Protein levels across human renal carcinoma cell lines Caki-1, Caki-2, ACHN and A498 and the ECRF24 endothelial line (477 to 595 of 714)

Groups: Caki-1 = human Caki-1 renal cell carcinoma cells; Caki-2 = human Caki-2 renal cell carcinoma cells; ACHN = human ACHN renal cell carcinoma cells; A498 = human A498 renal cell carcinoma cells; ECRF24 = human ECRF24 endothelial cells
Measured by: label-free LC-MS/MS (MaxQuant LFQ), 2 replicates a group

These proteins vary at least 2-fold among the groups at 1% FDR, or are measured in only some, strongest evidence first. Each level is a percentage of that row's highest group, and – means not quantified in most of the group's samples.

COPG2 – Coatomer subunit gamma-2  Caki-1 = 100, Caki-2 = –, ACHN = 27, A498 = 48, ECRF24 = 31
TOR1AIP2 – Torsin-1A-interacting protein 2  Caki-1 = 85, Caki-2 = 29, ACHN = 47, A498 = 87, ECRF24 = 100
CPSF7 – Cleavage and polyadenylation specificity factor subunit 7  Caki-1 = 100, Caki-2 = 53, ACHN = 49, A498 = 33, ECRF24 = 78
SNCA/SNCB – Alpha-synuclein  Caki-1 = 31, Caki-2 = 80, ACHN = 52, A498 = 85, ECRF24 = 100
KHSRP – Far upstream element-binding protein 2  Caki-1 = 100, Caki-2 = 39, ACHN = 58, A498 = 53, ECRF24 = 73
PLS3 – Plastin-3  Caki-1 = 71, Caki-2 = 43, ACHN = 37, A498 = 86, ECRF24 = 100
PRDX4 – Peroxiredoxin-4  Caki-1 = 48, Caki-2 = 100, ACHN = 38, A498 = 41, ECRF24 = 96
SNX6/SNX32 – Sorting nexin-6  Caki-1 = 85, Caki-2 = 84, ACHN = 77, A498 = 34, ECRF24 = 100
MTAP – S-methyl-5'-thioadenosine phosphorylase  Caki-1 = 41, Caki-2 = 32, ACHN = –, A498 = 100, ECRF24 = 89
BCAP31 – B-cell receptor-associated protein 31  Caki-1 = 79, Caki-2 = 55, ACHN = 32, A498 = 100, ECRF24 = 62
NIBAN2 – Protein Niban 2  Caki-1 = 45, Caki-2 = 61, ACHN = 39, A498 = 100, ECRF24 = 76
LACTB2 – Endoribonuclease LACTB2  Caki-1 = 49, Caki-2 = 74, ACHN = 69, A498 = 100, ECRF24 = 32
UCHL3 – Ubiquitin carboxyl-terminal hydrolase isozyme L3  Caki-1 = 100, Caki-2 = 33, ACHN = 55, A498 = 49, ECRF24 = 48
MPI – Mannose-6-phosphate isomerase  Caki-1 = 41, Caki-2 = 100, ACHN = 34, A498 = 31, ECRF24 = 50
NAGK – N-acetyl-D-glucosamine kinase  Caki-1 = 34, Caki-2 = 48, ACHN = 47, A498 = 72, ECRF24 = 100
SCIN – Scinderin  Caki-1 = 100, Caki-2 = –, ACHN = 31, A498 = –, ECRF24 = –
GBE1 – 1,4-alpha-glucan-branching enzyme  Caki-1 = 34, Caki-2 = 58, ACHN = 36, A498 = 72, ECRF24 = 100
CDK6 – Cyclin-dependent kinase 6  Caki-1 = 38, Caki-2 = 31, ACHN = 100, A498 = 66, ECRF24 = –
SRC/FRK/SRMS/… – Proto-oncogene tyrosine-protein kinase Src  Caki-1 = –, Caki-2 = 93, ACHN = –, A498 = 100, ECRF24 = 31
PUS1 – Pseudouridylate synthase 1 homolog  Caki-1 = 45, Caki-2 = 46, ACHN = 100, A498 = 32, ECRF24 = 39
ME1 – NADP-dependent malic enzyme  Caki-1 = 30, Caki-2 = 100, ACHN = 81, A498 = 99, ECRF24 = –
AIP – AH receptor-interacting protein  Caki-1 = 64, Caki-2 = 56, ACHN = 38, A498 = 34, ECRF24 = 100
CBX3 – Chromobox protein homolog 3  Caki-1 = 58, Caki-2 = 63, ACHN = 54, A498 = 100, ECRF24 = 41
PKM – Pyruvate kinase PKM  Caki-1 = 79, Caki-2 = 100, ACHN = 80, A498 = 87, ECRF24 = 44
WDR1 – WD repeat-containing protein 1  Caki-1 = 57, Caki-2 = 43, ACHN = 51, A498 = 87, ECRF24 = 100
SH3GLB1 – Endophilin-B1  Caki-1 = 29, Caki-2 = 45, ACHN = 42, A498 = 47, ECRF24 = 100
TLN1 – Talin-1  Caki-1 = 65, Caki-2 = 45, ACHN = 85, A498 = 96, ECRF24 = 100
TES – Testin  Caki-1 = 50, Caki-2 = 83, ACHN = 91, A498 = 100, ECRF24 = 36
HTATSF1 – 17S U2 SnRNP complex component HTATSF1  Caki-1 = 96, Caki-2 = 100, ACHN = 31, A498 = 65, ECRF24 = 44
CKAP4 – Cytoskeleton-associated protein 4  Caki-1 = 59, Caki-2 = 33, ACHN = 58, A498 = 100, ECRF24 = 95
HEBP1 – Heme-binding protein 1  Caki-1 = 71, Caki-2 = 100, ACHN = 83, A498 = 49, ECRF24 = 35
GPD2 – Glycerol-3-phosphate dehydrogenase, mitochondrial  Caki-1 = 46, Caki-2 = 93, ACHN = 84, A498 = 100, ECRF24 = 33
TP53BP1 – TP53-binding protein 1  Caki-1 = 34, Caki-2 = 55, ACHN = 100, A498 = 75, ECRF24 = 69
MDH2 – Malate dehydrogenase, mitochondrial  Caki-1 = 39, Caki-2 = 75, ACHN = 73, A498 = 100, ECRF24 = 48
UBE2H – Ubiquitin-conjugating enzyme E2 H  Caki-1 = 32, Caki-2 = 46, ACHN = 36, A498 = 100, ECRF24 = 35
RRAS2 – Ras-related protein R-Ras2  Caki-1 = 80, Caki-2 = 100, ACHN = 35, A498 = 96, ECRF24 = 73
GORASP2 – Golgi reassembly-stacking protein 2  Caki-1 = 33, Caki-2 = 62, ACHN = 68, A498 = 100, ECRF24 = 57
MIX23 – Protein MIX23  Caki-1 = 77, Caki-2 = 67, ACHN = 61, A498 = 32, ECRF24 = 100
LETM1 – Mitochondrial proton/calcium exchanger protein  Caki-1 = 64, Caki-2 = 34, ACHN = 53, A498 = 76, ECRF24 = 100
DUT – Deoxyuridine 5'-triphosphate nucleotidohydrolase, mitochondrial  Caki-1 = 88, Caki-2 = 68, ACHN = 94, A498 = 39, ECRF24 = 100
SRSF9 – Serine/arginine-rich splicing factor 9  Caki-1 = 83, Caki-2 = 58, ACHN = 100, A498 = 30, ECRF24 = 65
ICAM1 – Intercellular adhesion molecule 1  Caki-1 = 37, Caki-2 = –, ACHN = –, A498 = 100, ECRF24 = 40
ADI1 – Acireductone dioxygenase  Caki-1 = 47, Caki-2 = 61, ACHN = 67, A498 = 35, ECRF24 = 100
GFPT1 – Glutamine--fructose-6-phosphate aminotransferase [isomerizing] 1  Caki-1 = 43, Caki-2 = 100, ACHN = 56, A498 = 97, ECRF24 = 39
PRKAG1 – 5'-AMP-activated protein kinase subunit gamma-1  Caki-1 = 33, Caki-2 = 100, ACHN = –, A498 = –, ECRF24 = –
TIMM13 – Mitochondrial import inner membrane translocase subunit Tim13  Caki-1 = 100, Caki-2 = 35, ACHN = –, A498 = 53, ECRF24 = 97
VAMP7 – Vesicle-associated membrane protein 7  Caki-1 = 100, Caki-2 = 38, ACHN = 55, A498 = 100, ECRF24 = 55
CPNE1 – Copine-1  Caki-1 = 67, Caki-2 = 100, ACHN = –, A498 = 36, ECRF24 = 78
GALE – UDP-glucose 4-epimerase  Caki-1 = 60, Caki-2 = 46, ACHN = 100, A498 = 33, ECRF24 = 34
ACOT7/ACOT7L – Cytosolic acyl coenzyme A thioester hydrolase  Caki-1 = 61, Caki-2 = 100, ACHN = 53, A498 = 34, ECRF24 = 77
CSNK2A2 – Casein kinase II subunit alpha'  Caki-1 = 100, Caki-2 = 39, ACHN = 85, A498 = 75, ECRF24 = 70
BCAT1 – Branched-chain-amino-acid aminotransferase, cytosolic  Caki-1 = 81, Caki-2 = –, ACHN = 100, A498 = 33, ECRF24 = 62
BOLA2 – BolA-like protein 2  Caki-1 = 44, Caki-2 = 100, ACHN = 40, A498 = 65, ECRF24 = 90
SLC16A3 – Monocarboxylate transporter 4  Caki-1 = 54, Caki-2 = 85, ACHN = –, A498 = 100, ECRF24 = 33
NRDC – Nardilysin  Caki-1 = 100, Caki-2 = 31, ACHN = 73, A498 = 63, ECRF24 = 38
STOML2 – Stomatin-like protein 2, mitochondrial  Caki-1 = 36, Caki-2 = 55, ACHN = 72, A498 = 100, ECRF24 = 88
PRPS1 – Ribose-phosphate pyrophosphokinase 1  Caki-1 = 95, Caki-2 = 52, ACHN = 100, A498 = 71, ECRF24 = 35
MEMO1 – Protein MEMO1  Caki-1 = 69, Caki-2 = 34, ACHN = 100, A498 = 55, ECRF24 = 94
PTPN12 – Tyrosine-protein phosphatase non-receptor type 12  Caki-1 = 33, Caki-2 = –, ACHN = 70, A498 = 100, ECRF24 = 86
DNAJC9 – DnaJ homolog subfamily C member 9  Caki-1 = 74, Caki-2 = 45, ACHN = 64, A498 = 39, ECRF24 = 100
SMAP – Small acidic protein  Caki-1 = 100, Caki-2 = 36, ACHN = 52, A498 = 81, ECRF24 = 81
NFU1 – NFU1 iron-sulfur cluster scaffold homolog, mitochondrial  Caki-1 = 32, Caki-2 = 100, ACHN = 39, A498 = 43, ECRF24 = 38
ERP29 – Endoplasmic reticulum resident protein 29  Caki-1 = 70, Caki-2 = 57, ACHN = 100, A498 = 37, ECRF24 = 68
CYB5R3 – NADH-cytochrome b5 reductase 3  Caki-1 = 50, Caki-2 = 100, ACHN = 39, A498 = 95, ECRF24 = 38
GALK1 – Galactokinase  Caki-1 = 39, Caki-2 = 49, ACHN = 54, A498 = 80, ECRF24 = 100
SHMT1 – Serine hydroxymethyltransferase, cytosolic  Caki-1 = 46, Caki-2 = 100, ACHN = 67, A498 = 68, ECRF24 = 34
PDIA3 – Protein disulfide-isomerase A3  Caki-1 = 45, Caki-2 = 56, ACHN = 46, A498 = 52, ECRF24 = 100
COX20 – Cytochrome c oxidase assembly protein COX20, mitochondrial  Caki-1 = 53, Caki-2 = 100, ACHN = 48, A498 = 35, ECRF24 = 79
ACOT13 – Acyl-coenzyme A thioesterase 13  Caki-1 = –, Caki-2 = 100, ACHN = 37, A498 = 43, ECRF24 = 60
ACOT9 – Acyl-coenzyme A thioesterase 9, mitochondrial  Caki-1 = 34, Caki-2 = 91, ACHN = 51, A498 = 82, ECRF24 = 100
HDGFL2 – Hepatoma-derived growth factor-related protein 2  Caki-1 = 40, Caki-2 = 89, ACHN = 45, A498 = 51, ECRF24 = 100
FGF2 – Fibroblast growth factor 2  Caki-1 = 33, Caki-2 = 44, ACHN = 100, A498 = 79, ECRF24 = –
P4HB – Protein disulfide-isomerase  Caki-1 = 56, Caki-2 = 100, ACHN = 45, A498 = 83, ECRF24 = 50
MACF1 – Microtubule-actin cross-linking factor 1, isoforms 1/2/3/4/5  Caki-1 = 39, Caki-2 = 35, ACHN = 94, A498 = 75, ECRF24 = 100
TRIP12 – E3 ubiquitin-protein ligase TRIP12  Caki-1 = 100, Caki-2 = 36, ACHN = 79, A498 = 87, ECRF24 = 64
PHPT1 – 14 kDa phosphohistidine phosphatase  Caki-1 = 58, Caki-2 = 53, ACHN = 94, A498 = 100, ECRF24 = 38
NEFL – Neurofilament light polypeptide  Caki-1 = –, Caki-2 = 100, ACHN = –, A498 = 37, ECRF24 = –
TWF1 – Twinfilin-1  Caki-1 = 99, Caki-2 = 98, ACHN = 100, A498 = 44, ECRF24 = 54
CAND1/CAND2 – Cullin-associated NEDD8-dissociated protein 1  Caki-1 = 65, Caki-2 = 100, ACHN = 66, A498 = 46, ECRF24 = 44
MRFAP1/MRFAP1L1 – MORF4 family-associated protein 1  Caki-1 = 100, Caki-2 = 48, ACHN = 33, A498 = 50, ECRF24 = 58
HSPBP1 – Hsp70-binding protein 1  Caki-1 = 100, Caki-2 = 100, ACHN = 60, A498 = 41, ECRF24 = 65
PGP – Glycerol-3-phosphate phosphatase  Caki-1 = 39, Caki-2 = 100, ACHN = 51, A498 = 42, ECRF24 = 38
TJP1 – Tight junction protein 1  Caki-1 = 52, Caki-2 = 67, ACHN = 100, A498 = 37, ECRF24 = 48
FKBP3 – Peptidyl-prolyl cis-trans isomerase FKBP3  Caki-1 = 56, Caki-2 = 100, ACHN = 60, A498 = 38, ECRF24 = 42
FLOT2 – Flotillin-2  Caki-1 = 37, Caki-2 = 100, ACHN = 53, A498 = 41, ECRF24 = 77
PAFAH1B1 – Platelet-activating factor acetylhydrolase IB subunit beta  Caki-1 = 41, Caki-2 = 78, ACHN = 76, A498 = 85, ECRF24 = 100
RALY – RNA-binding protein Raly  Caki-1 = 66, Caki-2 = 100, ACHN = 43, A498 = 54, ECRF24 = 95
MACROH2A1 – Core histone macro-H2A.1  Caki-1 = 100, Caki-2 = 69, ACHN = 53, A498 = 42, ECRF24 = 58
COLGALT1 – Procollagen galactosyltransferase 1  Caki-1 = 92, Caki-2 = 80, ACHN = 38, A498 = 100, ECRF24 = 89
GNG12 – Guanine nucleotide-binding protein G(I)/G(S)/G(O) subunit gamma-12  Caki-1 = 60, Caki-2 = 38, ACHN = 100, A498 = 80, ECRF24 = 81
MYOF – Myoferlin  Caki-1 = 64, Caki-2 = 45, ACHN = 89, A498 = 100, ECRF24 = 62
SMC3 – Structural maintenance of chromosomes protein 3  Caki-1 = 100, Caki-2 = 49, ACHN = 54, A498 = 34, ECRF24 = 48
DYNC1LI1 – Cytoplasmic dynein 1 light intermediate chain 1  Caki-1 = 49, Caki-2 = 81, ACHN = 49, A498 = 35, ECRF24 = 100
PYCARD – Apoptosis-associated speck-like protein containing a CARD  Caki-1 = –, Caki-2 = 100, ACHN = 39, A498 = –, ECRF24 = –
SLC7A11 – Cystine/glutamate transporter  Caki-1 = –, Caki-2 = 100, ACHN = –, A498 = 38, ECRF24 = –
TIMM8B – Mitochondrial import inner membrane translocase subunit Tim8 B  Caki-1 = 54, Caki-2 = 35, ACHN = 46, A498 = 38, ECRF24 = 100
TPD52 – Tumor protein D52  Caki-1 = 37, Caki-2 = 100, ACHN = 49, A498 = 46, ECRF24 = 72
ATIC – Bifunctional purine biosynthesis protein ATIC  Caki-1 = 59, Caki-2 = 100, ACHN = 74, A498 = 65, ECRF24 = 39
GLOD4 – Glyoxalase domain-containing protein 4  Caki-1 = 39, Caki-2 = 70, ACHN = 100, A498 = 92, ECRF24 = 76
EEF2 – Elongation factor 2  Caki-1 = 44, Caki-2 = 100, ACHN = 46, A498 = 66, ECRF24 = 51
POP1 – Ribonucleases P/MRP protein subunit POP1  Caki-1 = 49, Caki-2 = 50, ACHN = 40, A498 = 100, ECRF24 = 46
SPC24 – Kinetochore protein Spc24  Caki-1 = 35, Caki-2 = 100, ACHN = 46, A498 = 89, ECRF24 = 56
RHOG – Rho-related GTP-binding protein RhoG  Caki-1 = 87, Caki-2 = 43, ACHN = 46, A498 = 100, ECRF24 = 93
EIF2B1 – Translation initiation factor eIF2B subunit alpha  Caki-1 = 99, Caki-2 = 35, ACHN = 100, A498 = 94, ECRF24 = 72
SEPTIN10 – Septin-10  Caki-1 = 55, Caki-2 = 100, ACHN = 79, A498 = 53, ECRF24 = 37
UCHL1 – Ubiquitin carboxyl-terminal hydrolase isozyme L1  Caki-1 = 75, Caki-2 = 91, ACHN = –, A498 = 36, ECRF24 = 100
ANXA7 – Annexin A7  Caki-1 = 55, Caki-2 = 100, ACHN = 68, A498 = 70, ECRF24 = 45
PRPS2 – Ribose-phosphate pyrophosphokinase 2  Caki-1 = 93, Caki-2 = 69, ACHN = 100, A498 = 82, ECRF24 = 45
TAX1BP3 – Tax1-binding protein 3  Caki-1 = 70, Caki-2 = 37, ACHN = 100, A498 = 76, ECRF24 = 46
ABCF3 – ATP-binding cassette sub-family F member 3  Caki-1 = 65, Caki-2 = 78, ACHN = 38, A498 = 100, ECRF24 = 57
PDHB – Pyruvate dehydrogenase E1 component subunit beta, mitochondrial  Caki-1 = 61, Caki-2 = 90, ACHN = 59, A498 = 37, ECRF24 = 100
ANP32B – Acidic leucine-rich nuclear phosphoprotein 32 family member B  Caki-1 = 57, Caki-2 = 86, ACHN = 80, A498 = 100, ECRF24 = 44
SULT1A4/SULT1A3 – Sulfotransferase 1A4  Caki-1 = –, Caki-2 = 40, ACHN = –, A498 = 100, ECRF24 = 71
LYAR – Cell growth-regulating nucleolar protein  Caki-1 = 100, Caki-2 = 98, ACHN = 47, A498 = 35, ECRF24 = 75
PRKAR1A – cAMP-dependent protein kinase type I-alpha regulatory subunit  Caki-1 = 52, Caki-2 = 42, ACHN = 40, A498 = 100, ECRF24 = 71
PGLS – 6-phosphogluconolactonase  Caki-1 = 53, Caki-2 = 100, ACHN = 41, A498 = 60, ECRF24 = 46
SPTBN1 – Spectrin beta chain, non-erythrocytic 1  Caki-1 = 47, Caki-2 = 83, ACHN = 67, A498 = 100, ECRF24 = 68
HBS1L – HBS1-like protein  Caki-1 = 87, Caki-2 = 100, ACHN = 38, A498 = 50, ECRF24 = 87
VPS35 – Vacuolar protein sorting-associated protein 35  Caki-1 = 68, Caki-2 = 39, ACHN = 100, A498 = 61, ECRF24 = 72